== Proteomes of two Ly6C-high osteoclast precursor subsets from mouse bone marrow, with and without chronic inflammation (rows 1–134 of 269) ==

Bone marrow monocytes from control mice and from mice with experimentally induced chronic inflammation were sorted into two Ly6C-high subsets that differ in CD11b (integrin alpha-M) level. Both can form bone-resorbing osteoclasts. The CD11b-high subset, called inflammatory osteoclast precursors, expands during chronic inflammation and is linked to inflammatory bone loss. The CD11b-low subset, called homeostatic precursors, is abundant under normal conditions.

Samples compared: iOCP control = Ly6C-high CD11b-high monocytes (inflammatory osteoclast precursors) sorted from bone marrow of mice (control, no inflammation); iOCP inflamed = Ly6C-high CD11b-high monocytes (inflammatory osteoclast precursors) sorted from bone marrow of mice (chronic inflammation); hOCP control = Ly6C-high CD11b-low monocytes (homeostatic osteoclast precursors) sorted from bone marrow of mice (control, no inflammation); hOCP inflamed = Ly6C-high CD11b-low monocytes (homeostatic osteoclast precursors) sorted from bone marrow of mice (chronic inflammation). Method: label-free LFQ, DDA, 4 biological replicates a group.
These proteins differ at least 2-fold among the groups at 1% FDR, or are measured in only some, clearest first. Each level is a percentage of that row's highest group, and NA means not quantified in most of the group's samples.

- Protein S100-A9 (S100a9) [P31725] — iOCP control = 35, iOCP inflamed = 100, hOCP control = 5, hOCP inflamed = 11
- Schlafen family member 1 (Slfn1) [Q9Z0I7] — iOCP control = 100, iOCP inflamed = 63, hOCP control = 15, hOCP inflamed = 6
- Protein S100-A8 (S100a8) [P27005] — iOCP control = 20, iOCP inflamed = 100, hOCP control = 4, hOCP inflamed = 9
- Transferrin receptor protein 1 (Tfrc) [Q62351] — iOCP control = 5, iOCP inflamed = 44, hOCP control = 24, hOCP inflamed = 100
- Schlafen family member 5 (Slfn5) [Q8CBA2] — iOCP control = 100, iOCP inflamed = 39, hOCP control = 20, hOCP inflamed = 4
- Thymidine kinase, cytosolic (Tk1) [P04184] — iOCP control = 11, iOCP inflamed = 53, hOCP control = 88, hOCP inflamed = 100
- Phospholipase B-like 1 (Plbd1) [Q8VCI0] — iOCP control = 100, iOCP inflamed = 48, hOCP control = 26, hOCP inflamed = 6
- Integrin alpha-M (Itgam) [P05555] — iOCP control = 100, iOCP inflamed = 72, hOCP control = 30, hOCP inflamed = 15
- Apolipoprotein E (Apoe) [P08226] — iOCP control = 100, iOCP inflamed = 13, hOCP control = 9, hOCP inflamed = 9
- Glycine amidinotransferase, mitochondrial (Gatm) [Q9D964] — iOCP control = 28, iOCP inflamed = 81, hOCP control = 45, hOCP inflamed = 100
- Protein-arginine deiminase type-4 (Padi4) [Q9Z183] — iOCP control = 100, iOCP inflamed = 60, hOCP control = 34, hOCP inflamed = 10
- Deoxyuridine 5'-triphosphate nucleotidohydrolase (Dut) [Q9CQ43] — iOCP control = 21, iOCP inflamed = 61, hOCP control = 62, hOCP inflamed = 100
- Gelsolin (Gsn) [P13020] — iOCP control = 100, iOCP inflamed = 69, hOCP control = 39, hOCP inflamed = 23
- Tyrosine-protein kinase Fgr (Fgr) [P14234] — iOCP control = 96, iOCP inflamed = 100, hOCP control = 9, hOCP inflamed = 5
- Rho guanine nucleotide exchange factor 37 (Arhgef37) [A1IGU4] — iOCP control = 100, iOCP inflamed = 60, hOCP control = 32, hOCP inflamed = 7
- Protein S100-A6 (S100a6) [P14069] — iOCP control = 100, iOCP inflamed = 51, hOCP control = 43, hOCP inflamed = 20
- Interferon activated gene 207 (Ifi207) [E9Q3L4] — iOCP control = 100, iOCP inflamed = 47, hOCP control = 37, hOCP inflamed = 19
- L-lactate dehydrogenase B chain (Ldhb) [P16125] — iOCP control = 100, iOCP inflamed = 26, hOCP control = 87, hOCP inflamed = 22
- Serine/threonine-protein kinase PLK1 (Plk1) [Q07832] — iOCP control = 18, iOCP inflamed = 59, hOCP control = 60, hOCP inflamed = 100
- Galectin-3-binding protein (Lgals3bp) [Q07797] — iOCP control = 100, iOCP inflamed = 31, hOCP control = 36, hOCP inflamed = 22
- Calcium/calmodulin-dependent protein kinase type 1D (Camk1d) [Q8BW96] — iOCP control = 100, iOCP inflamed = 44, hOCP control = 40, hOCP inflamed = 16
- Protein-arginine deiminase type-2 (Padi2) [Q08642] — iOCP control = 100, iOCP inflamed = 27, hOCP control = 61, hOCP inflamed = 22
- E3 ubiquitin-protein ligase UHRF1 (Uhrf1) [Q8VDF2] — iOCP control = 26, iOCP inflamed = 54, hOCP control = 80, hOCP inflamed = 100
- Ras-related protein R-Ras (Rras) [P10833] — iOCP control = 100, iOCP inflamed = 52, hOCP control = 38, hOCP inflamed = 27
- Integrin beta-2 (Itgb2) [P11835] — iOCP control = 100, iOCP inflamed = 75, hOCP control = 45, hOCP inflamed = 31
- Protein S100-A4 (S100a4) [P07091] — iOCP control = 100, iOCP inflamed = 49, hOCP control = 48, hOCP inflamed = 23
- Fibronectin (Fn1) [P11276] — iOCP control = 100, iOCP inflamed = 44, hOCP control = 73, hOCP inflamed = 26
- Prolow-density lipoprotein receptor-related protein 1 (Lrp1) [Q91ZX7] — iOCP control = 100, iOCP inflamed = 88, hOCP control = 28, hOCP inflamed = 32
- Receptor-type tyrosine-protein phosphatase eta (Ptprj) [Q64455] — iOCP control = 100, iOCP inflamed = 52, hOCP control = 51, hOCP inflamed = 28
- Rap1 GTPase-activating protein 2 (Rap1gap2) [Q5SVL6] — iOCP control = 100, iOCP inflamed = 58, hOCP control = 51, hOCP inflamed = 25
- FYN-binding protein 1 (Fyb1) [O35601] — iOCP control = 100, iOCP inflamed = 74, hOCP control = 37, hOCP inflamed = 30
- Lymphocyte-specific protein 1 (Lsp1) [P19973] — iOCP control = 100, iOCP inflamed = 68, hOCP control = 51, hOCP inflamed = 33
- Cyclin-dependent kinase 6 (Cdk6) [Q64261] — iOCP control = 38, iOCP inflamed = 25, hOCP control = 70, hOCP inflamed = 100
- Probable ATP-dependent RNA helicase DDX27 (Ddx27) [Q921N6] — iOCP control = 26, iOCP inflamed = 63, hOCP control = 64, hOCP inflamed = 100
- Pleckstrin (Plek) [Q9JHK5] — iOCP control = 100, iOCP inflamed = 53, hOCP control = 55, hOCP inflamed = 25
- Peroxiredoxin-5, mitochondrial (Prdx5) [P99029] — iOCP control = 100, iOCP inflamed = 61, hOCP control = 56, hOCP inflamed = 35
- Protein Niban 1 (Niban1) [Q3UW53] — iOCP control = 100, iOCP inflamed = 66, hOCP control = 42, hOCP inflamed = 33
- Serine/threonine-protein kinase 10 (Stk10) [O55098] — iOCP control = 100, iOCP inflamed = 60, hOCP control = 58, hOCP inflamed = 37
- Receptor-type tyrosine-protein phosphatase O (Ptpro) [E9Q612] — iOCP control = 100, iOCP inflamed = 62, hOCP control = 53, hOCP inflamed = 33
- Asparagine synthetase [glutamine-hydrolyzing] (Asns) [Q61024] — iOCP control = 28, iOCP inflamed = 96, hOCP control = 45, hOCP inflamed = 100
- Kinesin-like protein KIF15 (Kif15) [Q6P9L6] — iOCP control = 37, iOCP inflamed = 87, hOCP control = 84, hOCP inflamed = 100
- Ribonucleoside-diphosphate reductase subunit M2 (Rrm2) [P11157] — iOCP control = 33, iOCP inflamed = 76, hOCP control = 79, hOCP inflamed = 100
- Albumin (Alb) [P07724] — iOCP control = 100, iOCP inflamed = 41, hOCP control = 42, hOCP inflamed = 28
- MS4A4C protein (Ms4a4c) [Q9D3F6] — iOCP control = 100, iOCP inflamed = 63, hOCP control = 39, hOCP inflamed = 31
- Pleckstrin homology domain-containing family O member 2 (Plekho2) [Q8K124] — iOCP control = 100, iOCP inflamed = 68, hOCP control = 42, hOCP inflamed = 29
- Rac GTPase-activating protein 1 (Racgap1) [Q9WVM1] — iOCP control = 34, iOCP inflamed = 65, hOCP control = 100, hOCP inflamed = 95
- NADH-ubiquinone oxidoreductase chain 5 (Mtnd5) [P03921] — iOCP control = 11, iOCP inflamed = 100, hOCP control = 65, hOCP inflamed = 49
- Importin subunit alpha-1 (Kpna2) [P52293] — iOCP control = 35, iOCP inflamed = 63, hOCP control = 67, hOCP inflamed = 100
- Lysozyme C-2 (Lyz2/Lyz1) [P08905] — iOCP control = 100, iOCP inflamed = 78, hOCP control = 53, hOCP inflamed = 36
- Clustered mitochondria protein homolog (Cluh) [Q5SW19] — iOCP control = 34, iOCP inflamed = 57, hOCP control = 69, hOCP inflamed = 100
- Macrophage-capping protein (Capg) [P24452] — iOCP control = 100, iOCP inflamed = 71, hOCP control = 71, hOCP inflamed = 37
- Dipeptidyl peptidase 1 (Ctsc) [P97821] — iOCP control = 56, iOCP inflamed = 100, hOCP control = 33, hOCP inflamed = 64
- Glycogen phosphorylase, liver form (Pygl) [Q9ET01] — iOCP control = 100, iOCP inflamed = 71, hOCP control = 59, hOCP inflamed = 40
- Something about silencing protein 10 (Utp3) [Q9JI13] — iOCP control = 37, iOCP inflamed = 78, hOCP control = 75, hOCP inflamed = 100
- Cytochrome b-245 light chain (Cyba) [Q61462] — iOCP control = 100, iOCP inflamed = 69, hOCP control = 48, hOCP inflamed = 37
- Protein RRP5 homolog (Pdcd11) [Q6NS46] — iOCP control = 40, iOCP inflamed = 64, hOCP control = 65, hOCP inflamed = 100
- AHNAK nucleoprotein (Ahnak) [E9Q616] — iOCP control = 100, iOCP inflamed = 59, hOCP control = 69, hOCP inflamed = 42
- Annexin A5 (Anxa5) [P48036] — iOCP control = 100, iOCP inflamed = 59, hOCP control = 67, hOCP inflamed = 42
- Retinoblastoma-like protein 1 (Rbl1) [Q64701] — iOCP control = 23, iOCP inflamed = 71, hOCP control = 82, hOCP inflamed = 100
- Tyrosine-protein phosphatase non-receptor type substrate 1 (Sirpa) [P97797] — iOCP control = 100, iOCP inflamed = 71, hOCP control = 53, hOCP inflamed = 37
- NADPH oxidase 2 (Cybb) [Q61093] — iOCP control = 100, iOCP inflamed = 73, hOCP control = 49, hOCP inflamed = 38
- Deoxynucleoside triphosphate triphosphohydrolase SAMHD1 (Samhd1) [Q60710] — iOCP control = 100, iOCP inflamed = 80, hOCP control = 50, hOCP inflamed = 43
- Myoferlin (Myof) [Q69ZN7] — iOCP control = 15, iOCP inflamed = 100, hOCP control = NA, hOCP inflamed = 24
- Ubiquitin-like protein ISG15 (Isg15) [Q64339] — iOCP control = 100, iOCP inflamed = 44, hOCP control = 42, hOCP inflamed = 22
- Lymphocyte-specific helicase (Hells) [Q60848] — iOCP control = 35, iOCP inflamed = 70, hOCP control = 78, hOCP inflamed = 100
- Protein timeless homolog (Timeless) [Q9R1X4] — iOCP control = 34, iOCP inflamed = 70, hOCP control = 100, hOCP inflamed = 94
- CD177 antigen (Cd177) [Q8R2S8] — iOCP control = 100, iOCP inflamed = 31, hOCP control = 39, hOCP inflamed = NA
- Hemopexin (Hpx) [Q91X72] — iOCP control = 95, iOCP inflamed = 100, hOCP control = 27, hOCP inflamed = 39
- DNA topoisomerase 2-alpha (Top2a) [Q01320] — iOCP control = 44, iOCP inflamed = 84, hOCP control = 81, hOCP inflamed = 100
- Annexin A4 (Anxa4) [P97429] — iOCP control = 100, iOCP inflamed = 57, hOCP control = 53, hOCP inflamed = 37
- AMP deaminase 3 (Ampd3) [O08739] — iOCP control = 100, iOCP inflamed = 88, hOCP control = 31, hOCP inflamed = 23
- Protein phosphatase EYA3 (Eya3) [P97480] — iOCP control = 20, iOCP inflamed = 100, hOCP control = 55, hOCP inflamed = 66
- Aldehyde dehydrogenase family 3 member B1 (Aldh3b1) [Q80VQ0] — iOCP control = 100, iOCP inflamed = 90, hOCP control = 56, hOCP inflamed = 45
- Calcium/calmodulin-dependent protein kinase type II subunit delta (Camk2d) [Q6PHZ2] — iOCP control = 33, iOCP inflamed = 100, hOCP control = 24, hOCP inflamed = 66
- Receptor-type tyrosine-protein phosphatase C (Ptprc) [P06800] — iOCP control = 100, iOCP inflamed = 80, hOCP control = 55, hOCP inflamed = 45
- PCNA-associated factor (Pclaf) [Q9CQX4] — iOCP control = 29, iOCP inflamed = 59, hOCP control = 79, hOCP inflamed = 100
- Interferon-activable protein 204 (Ifi204) [P0DOV2] — iOCP control = 100, iOCP inflamed = 63, hOCP control = 48, hOCP inflamed = 35
- Guanine nucleotide-binding protein-like 3 (Gnl3) [Q8CI11] — iOCP control = 20, iOCP inflamed = 59, hOCP control = 60, hOCP inflamed = 100
- Guanine deaminase (Gda) [Q9R111] — iOCP control = 72, iOCP inflamed = 100, hOCP control = 40, hOCP inflamed = 53
- WD repeat-containing protein 75 (Wdr75) [Q3U821] — iOCP control = 25, iOCP inflamed = 65, hOCP control = 72, hOCP inflamed = 100
- EH domain-containing protein 1 (Ehd1) [Q9WVK4] — iOCP control = 100, iOCP inflamed = 49, hOCP control = 88, hOCP inflamed = 38
- Arylsulfatase B (Arsb) [P50429] — iOCP control = 100, iOCP inflamed = 41, hOCP control = 88, hOCP inflamed = 35
- Protein LLP homolog (Llph) [Q9D945] — iOCP control = 37, iOCP inflamed = 78, hOCP control = 65, hOCP inflamed = 100
- Xanthine dehydrogenase/oxidase (Xdh) [Q00519] — iOCP control = 100, iOCP inflamed = 85, hOCP control = 62, hOCP inflamed = 48
- Beta-arrestin-1 (Arrb1) [Q8BWG8] — iOCP control = 100, iOCP inflamed = 59, hOCP control = 70, hOCP inflamed = 44
- Adhesion G protein-coupled receptor E5 (Adgre5) [Q9Z0M6] — iOCP control = 100, iOCP inflamed = 82, hOCP control = 57, hOCP inflamed = 42
- Programmed cell death protein 4 (Pdcd4) [Q61823] — iOCP control = 83, iOCP inflamed = 44, hOCP control = 100, hOCP inflamed = 61
- Caprin-1 (Caprin1) [Q60865] — iOCP control = 49, iOCP inflamed = 75, hOCP control = 74, hOCP inflamed = 100
- Coactosin-like protein (Cotl1) [Q9CQI6] — iOCP control = 100, iOCP inflamed = 80, hOCP control = 65, hOCP inflamed = 46
- 28S rRNA (cytosine-C(5))-methyltransferase (Nop2) [Q922K7] — iOCP control = 45, iOCP inflamed = 71, hOCP control = 76, hOCP inflamed = 100
- ATPase family AAA domain-containing protein 2 (Atad2) [Q8CDM1] — iOCP control = 41, iOCP inflamed = 68, hOCP control = 91, hOCP inflamed = 100
- Small subunit processome component 20 homolog (Utp20) [Q5XG71] — iOCP control = 40, iOCP inflamed = 69, hOCP control = 68, hOCP inflamed = 100
- Calpain-2 catalytic subunit (Capn2) [O08529] — iOCP control = 100, iOCP inflamed = 82, hOCP control = 58, hOCP inflamed = 42
- Engulfment and cell motility protein 2 (Elmo2) [Q8BHL5] — iOCP control = 100, iOCP inflamed = 65, hOCP control = 72, hOCP inflamed = 46
- RNA cytidine acetyltransferase (Nat10) [Q8K224] — iOCP control = 46, iOCP inflamed = 74, hOCP control = 82, hOCP inflamed = 100
- Interferon-activable protein 211 (Ifi211) [P0DOV1] — iOCP control = 100, iOCP inflamed = 59, hOCP control = 56, hOCP inflamed = 38
- Chitinase-like protein 3 (Chil3) [O35744] — iOCP control = 100, iOCP inflamed = 100, hOCP control = 61, hOCP inflamed = 37
- Beta-hexosaminidase subunit beta (Hexb) [P20060] — iOCP control = 100, iOCP inflamed = 63, hOCP control = 66, hOCP inflamed = 48
- Dual specificity protein kinase TTK (Ttk) [P35761] — iOCP control = 36, iOCP inflamed = 82, hOCP control = 86, hOCP inflamed = 100
- Y-box-binding protein 3 (Ybx3) [Q9JKB3] — iOCP control = 43, iOCP inflamed = 62, hOCP control = 79, hOCP inflamed = 100
- tRNA (uracil-5-)-methyltransferase homolog A (Trmt2a) [Q8BNV1] — iOCP control = 38, iOCP inflamed = 76, hOCP control = 72, hOCP inflamed = 100
- 5'-3' exonuclease PLD4 (Pld4) [Q8BG07] — iOCP control = 100, iOCP inflamed = 74, hOCP control = 65, hOCP inflamed = 49
- Nucleolar and coiled-body phosphoprotein 1 (Nolc1) [E9Q5C9] — iOCP control = 46, iOCP inflamed = 64, hOCP control = 72, hOCP inflamed = 100
- Cathepsin S (Ctss) [O70370] — iOCP control = 100, iOCP inflamed = 84, hOCP control = 51, hOCP inflamed = 45
- Apolipoprotein B receptor (Apobr) [Q8VBT6] — iOCP control = 100, iOCP inflamed = 91, hOCP control = 58, hOCP inflamed = 44
- Transcription factor BTF3 (Btf3) [Q64152] — iOCP control = 40, iOCP inflamed = 93, hOCP control = 83, hOCP inflamed = 100
- DNA topoisomerase 2-binding protein 1 (Topbp1) [Q6ZQF0] — iOCP control = 35, iOCP inflamed = 70, hOCP control = 93, hOCP inflamed = 100
- DNA polymerase epsilon catalytic subunit A (Pole) [Q9WVF7] — iOCP control = 37, iOCP inflamed = 66, hOCP control = 86, hOCP inflamed = 100
- Alkaline ceramidase 3 (Acer3) [Q9D099] — iOCP control = 21, iOCP inflamed = 100, hOCP control = 47, hOCP inflamed = 42
- tRNA (guanosine(18)-2'-O)-methyltransferase TARBP1 (Tarbp1) [E9Q368] — iOCP control = 42, iOCP inflamed = 82, hOCP control = 88, hOCP inflamed = 100
- Heat shock protein 75 kDa, mitochondrial (Trap1) [Q9CQN1] — iOCP control = 49, iOCP inflamed = 70, hOCP control = 78, hOCP inflamed = 100
- Glycogenin-1 (Gyg1) [Q9R062] — iOCP control = 63, iOCP inflamed = 100, hOCP control = 50, hOCP inflamed = 75
- Lambda-crystallin homolog (Cryl1) [Q99KP3] — iOCP control = 100, iOCP inflamed = 62, hOCP control = 71, hOCP inflamed = 44
- Phosphatidylinositol 3,4,5-trisphosphate-dependent Rac exchanger 1 protein (Prex1) [Q69ZK0] — iOCP control = 100, iOCP inflamed = 59, hOCP control = 68, hOCP inflamed = 44
- Targeting protein for Xklp2 (Tpx2) [A2APB8] — iOCP control = 31, iOCP inflamed = 89, hOCP control = 94, hOCP inflamed = 100
- Interferon regulatory factor 5 (Irf5) [P56477] — iOCP control = 100, iOCP inflamed = 72, hOCP control = 63, hOCP inflamed = 49
- Mothers against decapentaplegic homolog 4 (Smad4) [P97471] — iOCP control = 26, iOCP inflamed = 100, hOCP control = 89, hOCP inflamed = 58
- Transducin beta-like protein 3 (Tbl3) [Q8C4J7] — iOCP control = 45, iOCP inflamed = 65, hOCP control = 77, hOCP inflamed = 100
- Glutamate--cysteine ligase regulatory subunit (Gclm) [O09172] — iOCP control = 47, iOCP inflamed = 100, hOCP control = 53, hOCP inflamed = 97
- Nuclear autoantigen Sp-100 (Sp100) [O35892] — iOCP control = 100, iOCP inflamed = 56, hOCP control = 65, hOCP inflamed = 43
- Growth arrest-specific protein 7 (Gas7) [Q60780] — iOCP control = 100, iOCP inflamed = 87, hOCP control = 54, hOCP inflamed = 41
- Neuroguidin (Ngdn) [Q9DB96] — iOCP control = 40, iOCP inflamed = 64, hOCP control = 70, hOCP inflamed = 100
- HEAT repeat-containing protein 1 (Heatr1) [G3X9B1] — iOCP control = 43, iOCP inflamed = 83, hOCP control = 77, hOCP inflamed = 100
- Trafficking protein particle complex subunit 6B (Trappc6b) [Q9D289] — iOCP control = 23, iOCP inflamed = 100, hOCP control = 73, hOCP inflamed = 50
- Histone chaperone ASF1B (Asf1b) [Q9DAP7] — iOCP control = 48, iOCP inflamed = 97, hOCP control = 100, hOCP inflamed = 98
- Potassium channel tetramerisation domain containing 12b (Kctd12b) [Q8C7J6] — iOCP control = 100, iOCP inflamed = 51, hOCP control = 67, hOCP inflamed = 45
- E3 ubiquitin-protein ligase KCMF1 (Kcmf1) [Q80UY2] — iOCP control = 27, iOCP inflamed = 100, hOCP control = 67, hOCP inflamed = 59
- Myeloid-associated differentiation marker (Myadm) [O35682] — iOCP control = 100, iOCP inflamed = 78, hOCP control = 55, hOCP inflamed = 43
- Small ribosomal subunit protein mS29 (Dap3) [Q9ER88] — iOCP control = 47, iOCP inflamed = 81, hOCP control = 74, hOCP inflamed = 100
- UMP-CMP kinase 2, mitochondrial (Cmpk2) [Q3U5Q7] — iOCP control = 100, iOCP inflamed = 59, hOCP control = 66, hOCP inflamed = 45
- Neutrophil elastase (Elane) [Q3UP87] — iOCP control = 91, iOCP inflamed = 41, hOCP control = 100, hOCP inflamed = 47
- Nucleoredoxin (Nxn) [P97346] — iOCP control = 46, iOCP inflamed = 83, hOCP control = 72, hOCP inflamed = 100
- Thymosin beta-4 (Tmsb4x) [P20065] — iOCP control = 100, iOCP inflamed = 49, hOCP control = 44, hOCP inflamed = 32
- Major vault protein (Mvp) [Q9EQK5] — iOCP control = 68, iOCP inflamed = 100, hOCP control = 49, hOCP inflamed = 67

Itgam, the CD11b chain used to define the sort gates, is highest in the CD11b-high cells, as expected, and the alarmins S100a8 and S100a9 peak in CD11b-high cells from inflamed mice. DNA replication and cell-cycle proteins such as Tk1, Plk1, Uhrf1 and Dut are highest in the CD11b-low subset and rise in CD11b-high cells under inflammation, which fits a less mature, more proliferative state. Interferon-linked Schlafen proteins, Apoe and Padi4 are highest in CD11b-high cells from control mice.